== Cupriavidus necator H16 proteome across four substrate limitations and five chemostat growth rates [1-121 of 1214] ==

Cupriavidus necator H16 is a soil bacterium that can grow on sugars and organic acids, or autotrophically by fixing CO2 through the Calvin–Benson–Bassham cycle with hydrogen or formate as the energy source. Here cells were grown in chemostats limited by fructose, formate, succinate or ammonium, the last with fructose in excess. At steady state the dilution rate equals the growth rate, which was raised stepwise from 0.05 to 0.25 per hour. Whole-cell protein was measured by label-free LC-MS/MS.

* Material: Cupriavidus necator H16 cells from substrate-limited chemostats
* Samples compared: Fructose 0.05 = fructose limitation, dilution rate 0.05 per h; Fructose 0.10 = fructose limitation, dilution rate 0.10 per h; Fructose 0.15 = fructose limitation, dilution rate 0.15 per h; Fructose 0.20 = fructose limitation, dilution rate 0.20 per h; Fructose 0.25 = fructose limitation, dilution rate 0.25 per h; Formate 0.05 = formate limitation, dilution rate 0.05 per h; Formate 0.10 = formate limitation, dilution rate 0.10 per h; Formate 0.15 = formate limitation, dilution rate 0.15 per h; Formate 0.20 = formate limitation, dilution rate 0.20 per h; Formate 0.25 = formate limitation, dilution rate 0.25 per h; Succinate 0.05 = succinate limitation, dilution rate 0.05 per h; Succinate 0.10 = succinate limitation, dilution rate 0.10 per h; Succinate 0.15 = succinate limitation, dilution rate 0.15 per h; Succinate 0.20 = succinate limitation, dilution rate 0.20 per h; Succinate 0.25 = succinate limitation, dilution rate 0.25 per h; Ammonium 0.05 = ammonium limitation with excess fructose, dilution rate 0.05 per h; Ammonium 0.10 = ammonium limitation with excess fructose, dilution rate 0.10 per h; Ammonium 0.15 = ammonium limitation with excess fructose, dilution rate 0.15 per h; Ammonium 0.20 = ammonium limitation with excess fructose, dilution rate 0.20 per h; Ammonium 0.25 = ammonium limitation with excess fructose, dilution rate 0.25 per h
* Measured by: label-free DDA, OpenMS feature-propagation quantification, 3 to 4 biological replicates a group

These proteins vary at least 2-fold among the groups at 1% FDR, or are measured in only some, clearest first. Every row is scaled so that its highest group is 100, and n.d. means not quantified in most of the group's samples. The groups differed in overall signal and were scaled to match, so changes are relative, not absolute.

Symbol	Protein name	Fructose 0.05	Fructose 0.10	Fructose 0.15	Fructose 0.20	Fructose 0.25	Formate 0.05	Formate 0.10	Formate 0.15	Formate 0.20	Formate 0.25	Succinate 0.05	Succinate 0.10	Succinate 0.15	Succinate 0.20	Succinate 0.25	Ammonium 0.05	Ammonium 0.10	Ammonium 0.15	Ammonium 0.20	Ammonium 0.25
fdsG	Formate dehydrogenase subunit gamma	<1	<1	<1	<1	<1	70	74	100	68	75	<1	<1	<1	<1	<1	<1	<1	<1	<1	<1
ssuB	Aliphatic sulfonates import ATP-binding protein SsuB	<1	n.d.	<1	<1	<1	35	54	71	43	76	55	65	69	75	100	<1	<1	<1	<1	2
phaP4	Phasin (PHA-granule associated protein)	100	36	18	5	5	32	20	8	4	5	80	27	14	7	2	47	22	10	6	5
fdsD	Formate dehydrogenase	<1	3	2	3	2	75	72	100	67	85	2	1	3	3	2	3	2	1	1	2
fdsB	Formate dehydrogenase beta subunit	2	3	2	4	3	38	72	92	90	100	3	4	3	3	4	3	3	3	3	3
nagB	Glucosamine-6-phosphate deaminase	48	100	89	69	49	6	5	5	4	5	4	4	4	4	4	6	5	4	9	8
H16_A1957	MSMEG_0572 family nitrogen starvation response protein	<1	2	1	<1	2	2	<1	<1	<1	<1	<1	2	<1	<1	<1	100	41	17	6	11
hoxU	NAD-reducing hydrogenase HoxS subunit gamma	100	79	60	16	20	53	49	32	42	39	60	47	36	20	1	35	23	34	18	19
rpmG	Large ribosomal subunit protein bL33	<1	2	3	2	3	1	2	4	10	18	<1	<1	<1	<1	2	4	94	77	100	77
frcB	ABC transporter	100	98	72	57	53	5	8	5	5	4	6	4	5	4	5	47	69	50	55	47
H16_B2432	Type VI secretion system tube protein Hcp	100	98	61	23	18	39	24	6	4	7	52	43	29	13	9	17	63	48	13	20
H16_B2423	Periplasmic solute binding protein	100	48	20	4	3	9	9	2	1	2	17	13	7	2	1	14	34	21	4	4
frcR	ROK family protein	41	57	78	72	91	12	9	10	9	10	8	7	9	14	12	30	45	71	100	89
zwf2	Glucose-6-phosphate 1-dehydrogenase	36	50	38	38	73	6	6	8	7	7	4	5	7	8	17	22	33	60	100	70
phaP3	Phasin (PHA-granule associated protein)	12	8	21	52	46	4	6	13	13	13	40	65	86	100	25	32	41	52	59	54
hoxI	Cyclic nucleotide-binding domain-containing protein	100	61	36	10	13	73	45	36	28	29	76	59	32	11	2	35	42	31	18	18
nagA	N-acetylglucosamine-6-phosphate deacetylase	46	100	77	60	59	6	8	8	6	7	7	6	7	9	10	6	7	4	5	4
edd1	Phosphogluconate dehydratase	45	52	75	99	100	14	14	18	17	15	13	14	19	17	16	46	72	86	92	98
H16_B0794	TRAP-type transporter, periplasmic component	100	22	14	5	4	34	9	7	4	5	53	15	7	5	4	3	5	4	2	4
tssB	Type VI secretion system contractile sheath small subunit	100	66	36	12	9	27	25	3	2	3	38	37	26	6	1	18	35	26	10	4
H16_B1950	2-aminoethylphosphonate ABC transporter substrate-binding protein	19	16	10	10	13	16	11	7	7	5	14	11	14	8	3	100	68	27	24	16
fdhE	Protein FdhE homolog	5	5	5	6	10	60	62	100	78	98	6	5	3	5	3	12	8	10	5	6
H16_B2451	Porin	4	n.d.	<1	n.d.	3	7	10	19	49	39	10	9	20	100	54	n.d.	<1	<1	2	n.d.
metE	5-methyltetrahydropteroyltriglutamate--homocysteine methyltransferase	21	42	49	50	60	9	26	27	48	52	16	43	62	89	100	8	14	23	20	20
H16_A2820	Uncharacterized conserved protein	<1	2	8	3	5	39	36	47	100	74	44	48	59	23	23	42	24	22	16	32
H16_B0983	Probable extra-cytoplasmic solute receptor	5	8	6	7	6	6	6	7	7	6	5	6	6	6	6	100	79	41	18	20
fdsA	Formate dehydrogenase subunit alpha	6	10	8	10	9	56	78	89	100	80	11	9	11	8	9	6	9	6	6	5
clpC2	ATP-dependent Clp protease ATP-binding subunit	7	7	7	23	19	79	67	67	49	49	44	23	19	15	8	100	56	37	18	21
fbp2	Fructose-1,6-bisphosphatase class 1 2	4	7	6	10	19	27	54	72	100	86	15	16	15	9	5	16	16	22	16	14
H16_B1208	Endoribonuclease	31	22	45	56	43	9	8	7	8	7	7	5	6	5	9	36	63	76	57	100
cbbTC	Transketolase, chromosomal	8	8	9	24	29	35	48	64	95	100	17	22	20	16	8	37	44	47	29	26
H16_B1210	Transcriptional regulator	56	62	81	83	100	19	9	15	12	13	8	10	13	8	14	59	67	84	100	99
H16_A1474	ABC-type transporter, periplasmic component: PepT family	9	6	5	6	9	7	5	3	5	5	8	6	5	3	3	100	56	27	20	19
H16_B0105	Ferredoxin	100	12	6	7	5	42	22	4	2	3	47	23	6	2	3	22	12	7	8	6
cbbGC	Glyceraldehyde-3-phosphate dehydrogenase, chromosomal	5	7	7	25	31	43	62	96	100	85	29	19	21	13	7	28	52	50	26	25
H16_B1943	Alpha/beta hydrolase	100	26	13	9	7	39	22	11	7	11	68	30	18	14	8	41	15	9	8	7
H16_B2498	Intracellular protease/amidase	100	38	24	17	14	53	28	14	11	9	58	28	17	12	5	35	24	16	20	12
H16_B1381	Uncharacterized protein	9	8	6	14	8	100	60	36	28	30	61	25	20	10	8	60	41	24	10	9
nagF	phosphoenolpyruvate--protein phosphotransferase	36	87	100	61	52	8	10	10	13	10	7	10	10	9	12	10	9	12	14	11
fdoH	Formate dehydrogenase beta subunit	3	17	23	31	27	42	64	80	100	91	4	11	5	8	10	56	45	31	54	33
cbbKP	Phosphoglycerate kinase, plasmid	13	10	11	18	23	41	54	69	100	87	25	24	19	12	5	33	53	46	24	24
H16_B0329	LysR family transcriptional regulator	28	87	67	45	11	55	56	63	54	86	52	74	77	80	100	2	<1	4	2	3
coxG1	Carbon monoxide dehydrogenase	100	25	21	9	7	47	19	7	7	7	52	19	17	11	3	33	24	12	8	9
cbbL2	Ribulose bisphosphate carboxylase large chain, plasmid	8	9	10	24	30	31	51	65	100	84	21	20	19	8	3	36	38	56	46	34
H16_A1508	C4-dicarboxylate ABC transporter substrate-binding protein	15	11	9	3	4	14	10	6	4	7	16	12	12	8	6	100	46	21	6	11
hoxF	NAD-reducing hydrogenase HoxS subunit alpha	100	63	45	14	23	61	51	40	37	50	54	41	32	27	3	39	31	35	26	26
kdgK	2-Keto-3-deoxygluconate kinase	65	54	72	65	74	20	18	13	13	13	13	12	11	15	19	41	51	61	100	77
H16_B2402	DUF3606 domain-containing protein	100	11	9	5	4	29	9	5	4	4	36	14	8	4	1	14	17	5	4	4
H16_B1405	Carboxymuconolactone decarboxylase family protein	49	21	11	7	5	100	41	20	14	15	57	27	15	12	5	46	23	14	8	9
hoxG	Uptake hydrogenase large subunit	100	60	52	14	23	36	29	26	39	33	52	64	48	22	3	20	26	33	35	27
gntK	Gluconokinase	58	79	93	100	87	15	13	11	8	8	12	10	10	10	5	32	59	74	92	88
H16_B0099	LysR family transcriptional regulator	<1	1	5	<1	2	10	29	30	100	34	12	21	17	7	20	60	15	43	42	54
frcK	Carbohydrate kinase	97	100	79	62	49	8	10	12	7	13	9	8	8	15	14	38	45	48	42	43
H16_B2476	Outer membrane receptor, TonB dependent	1	4	1	5	2	52	100	71	59	73	44	57	62	64	92	4	n.d.	19	3	4
eda	2-dehydro-3-deoxy-phosphogluconate aldolase	80	48	78	60	49	21	11	7	5	7	19	11	10	6	4	38	46	100	84	98
cbbAC	Fructose-bisphosphate aldolase, chromosomal	12	12	15	27	38	55	75	84	98	100	36	30	30	15	5	88	80	64	23	22
H16_A0357	ABC transporter ATP-binding protein	4	4	5	8	8	9	5	7	6	7	8	4	5	8	8	56	100	67	18	18
hoxH	NAD-reducing hydrogenase HoxS subunit beta	100	82	56	15	24	60	57	51	56	52	67	66	51	32	5	33	38	53	33	32
H16_B2125	Probable extra-cytoplasmic solute receptor	17	9	25	100	41	9	9	9	8	13	10	10	10	14	45	6	2	3	4	7
lysM	Potassium binding protein Kbp	100	52	33	10	12	52	30	16	11	11	44	24	13	6	5	26	14	11	8	17
H16_B0777	Flavoprotein FAD oxidoreductase	7	5	10	20	35	47	63	85	100	97	30	23	20	17	9	46	45	42	36	40
H16_B0050	Phosphoribosyltransferase	100	31	13	4	5	61	18	7	3	3	68	26	11	4	2	35	26	11	7	13
hoxW	Hydrogenase maturation protease	60	100	53	7	18	55	57	58	44	43	73	78	68	42	4	19	30	39	24	20
H16_A1520	ABC-type transporter, periplasmic component: HAAT family	100	53	53	19	17	70	48	22	17	14	92	54	42	34	6	17	9	13	14	18
ureA	Urease subunit gamma	1	3	2	1	2	3	2	2	1	3	2	2	2	3	2	12	100	42	14	12
glnK	Nitrogen regulatory protein PII	10	7	7	8	7	11	7	6	7	7	8	7	7	7	6	23	100	59	18	14
thiJ	DJ-1/PfpI family protein	16	32	32	26	48	22	33	62	38	24	8	8	12	9	7	45	100	67	68	73
cbbTP	Transketolase, plasmid	11	11	9	12	20	46	62	89	87	100	30	31	32	22	7	32	38	54	24	19
PHG350	Type IV pilus biogenesis protein PilP	5	7	5	7	8	<1	1	2	2	3	2	3	2	2	7	5	14	31	100	51
hypB2	Hydrogenase maturation factor HypB	69	100	71	13	18	42	46	59	48	49	49	54	35	25	2	23	33	41	26	21
tssC	Type VI secretion system contractile sheath large subunit	83	100	51	17	35	34	31	6	7	7	46	52	43	13	6	29	64	59	13	10
H16_A2161	Universal stress protein	100	11	12	9	6	25	9	4	5	4	25	11	5	3	1	14	12	9	14	12
rpe2	Ribulose-phosphate 3-epimerase 2	10	8	10	12	20	90	89	85	83	83	61	49	32	19	6	100	63	43	34	28
H16_A1658	Transcriptional regulator, LysR-family	<1	7	5	3	5	13	17	13	9	12	18	30	25	100	61	2	14	9	6	10
H16_A0993	Membrane protein	100	76	63	34	24	14	16	13	7	5	40	42	28	20	15	32	22	23	23	27
H16_B0410	Porin	21	15	14	26	40	12	10	19	17	25	2	2	<1	5	8	100	61	51	51	81
zwf1	Glucose-6-phosphate 1-dehydrogenase	37	89	96	100	83	5	6	7	8	9	33	53	63	92	24	17	8	23	21	27
H16_A1843	Uncharacterized protein	4	7	7	6	3	5	8	2	4	4	11	16	12	22	100	<1	<1	1	3	3
glnA1	Glutamine synthetase	13	13	22	24	27	12	19	20	20	24	15	16	21	25	29	32	100	83	71	63
H16_A2960	PepSY domain-containing protein	32	43	51	77	77	1	4	2	3	5	11	21	33	36	100	3	n.d.	8	13	7
cfxP	Phosphoribulokinase, chromosomal	7	7	10	11	14	42	51	73	87	100	16	14	12	9	7	12	12	24	18	14
H16_B2491	DUF427 domain-containing protein	100	38	22	14	5	79	34	12	6	4	71	30	10	11	1	54	42	15	12	8
fliC	Flagellin	27	28	43	13	68	6	6	8	14	8	15	37	62	100	57	8	64	67	69	68
H16_A3660	ABC transporter substrate-binding protein	38	37	38	26	24	73	58	36	34	29	100	97	68	62	7	23	33	37	23	33
cbbKC	Phosphoglycerate kinase, chromosomal	13	13	16	24	30	34	50	69	100	93	26	22	25	16	11	56	88	81	28	28
nosD	Putative copper binding periplasmic protein	12	15	68	62	59	3	10	5	30	41	<1	11	5	14	100	5	28	14	23	17
H16_A0088	FOG: TPR repeat, SEL1 subfamily	6	10	12	2	6	46	72	86	77	100	26	60	50	50	47	11	11	16	6	11
nagE	Protein-N(Pi)-phosphohistidine-sugar phosphotransferase II ABC, N-acetylglucosamine-specific	40	100	66	61	63	6	6	7	10	9	8	3	4	5	4	5	8	4	2	2
hydA	D-hydantoinase	8	<1	5	6	16	3	3	4	2	2	3	1	4	2	4	100	23	21	26	18
H16_B1748	CoA transferase	2	3	3	5	4	42	50	100	47	44	13	15	19	23	42	4	8	8	6	5
pyk3	Pyruvate kinase	6	6	6	14	14	65	56	100	58	85	17	13	19	15	7	39	23	22	8	12
H16_A0496	DUF5666 domain-containing protein	100	67	37	12	7	23	10	3	3	4	42	30	17	10	4	15	16	8	3	7
hmp	Flavohemoprotein	15	17	30	79	55	14	17	32	97	81	11	12	20	71	100	18	13	16	13	19
rpe1	Ribulose-phosphate 3-epimerase 1	2	4	3	15	13	52	56	74	62	72	26	18	15	9	7	100	56	42	6	12
H16_B1805	Dehydrogenase	2	n.d.	n.d.	23	n.d.	16	30	30	64	45	39	91	70	58	100	n.d.	7	1	36	n.d.
cbbZC	Phosphoglycolate phosphatase, chromosomal	2	3	3	25	26	30	49	53	52	100	17	14	15	22	6	24	24	33	8	14
H16_A0359	ABC-type transporter, periplasmic component: NitT family	20	14	16	21	19	18	10	14	13	19	12	13	13	12	17	100	98	55	27	23
H16_B1984	SDR family oxidoreductase	100	17	21	8	10	67	33	15	9	19	57	23	15	9	5	77	46	21	12	14
H16_B1504	Uncharacterized protein	23	100	59	30	35	2	4	3	2	3	4	6	3	3	4	55	24	23	30	37
livK2	ABC-type transporter, periplasmic component: HAAT family	30	25	21	22	22	41	26	18	18	17	31	32	19	14	5	100	74	60	55	36
cbbB	FdhF/YdeP family oxidoreductase	14	8	13	22	31	100	76	61	80	68	18	20	17	11	12	50	46	30	25	22
phaZ2	D-(-)-3-hydroxybutyrate oligomer hydrolase	8	13	34	100	25	2	4	9	12	8	7	8	12	24	87	8	7	5	13	12
ansA	Asparaginase	34	18	31	25	20	100	42	22	19	17	40	30	31	26	7	8	13	23	13	18
fdoG	Formate dehydrogenase alpha subunit	10	17	12	12	18	56	61	76	100	100	21	15	15	13	10	33	24	27	22	19
H16_B1597	GTP cyclohydrolase	22	27	13	15	17	15	21	9	9	11	28	19	16	9	10	64	100	87	43	43
H16_A0689	Ornithine cyclodeaminase	100	15	60	89	97	40	46	40	63	69	24	37	46	43	48	5	4	6	4	10
fdhD	Sulfur carrier protein FdhD	5	11	9	5	22	29	65	100	97	94	2	6	3	2	2	17	13	16	20	9
groELb	60 kDa chaperonin	4	5	6	5	14	43	68	100	58	74	37	26	39	22	16	51	18	49	7	10
H16_B1211	Amino acid aldolase or racemase	73	98	94	100	83	33	25	21	16	18	30	24	24	24	20	46	56	78	81	83
ggt2c	Gamma-glutamyltransferase 2	18	10	13	24	24	8	11	15	10	8	14	14	10	11	6	100	74	35	29	28
livG3	ABC transporter ATP-binding protein	4	<1	12	15	23	71	75	68	48	75	58	65	73	48	45	77	100	56	29	61
H16_A1323	Lipase helper protein	21	48	47	59	32	10	20	27	18	29	28	42	82	88	100	6	7	10	6	7
H16_A0960	Uncharacterized protein	70	57	34	17	13	90	51	32	17	15	100	65	35	29	7	67	34	23	10	21
PHG264	Hemerythrin domain-containing protein	10	9	18	100	69	9	12	24	76	75	9	12	14	30	91	8	10	13	18	13
hoxM	Hydrogenase expression/formation protein HoxM	100	54	43	14	19	44	45	31	33	36	67	58	60	42	4	46	59	50	29	20
H16_B1757	ATP-grasp domain-containing protein	6	13	12	14	14	44	44	100	50	67	11	9	12	12	5	21	25	14	15	9
H16_B1793	Probable extra-cytoplasmic solute receptor	29	16	11	4	5	78	48	31	17	18	100	40	32	14	1	54	11	17	5	4
fliH	Flagellar assembly protein FliH	6	16	20	100	11	n.d.	n.d.	2	<1	n.d.	5	6	7	17	41	4	19	17	7	14
tssL	Outer membrane protein, OmpA/MotB-family	36	52	69	55	100	12	17	20	30	28	13	18	17	25	43	10	2	4	2	8
bfr3	Bacterioferritin	72	40	29	18	20	37	22	24	23	27	43	26	28	17	6	100	50	39	27	28
acnB	Aconitate hydratase B	17	21	23	96	100	15	16	20	24	24	15	23	33	34	70	30	54	62	53	58

The soluble formate dehydrogenase subunits (fdsA, fdsB, fdsD, fdsG) and the accessory protein FdhE are high only in formate-limited cells. The fructose ABC transporter FrcB and the Entner–Doudoroff enzymes Zwf2 and Edd1 are high in both fructose-limited and ammonium-limited cultures, which all grew on fructose, while a nitrogen starvation response protein and the urease accessory protein UreF peak under ammonium limitation.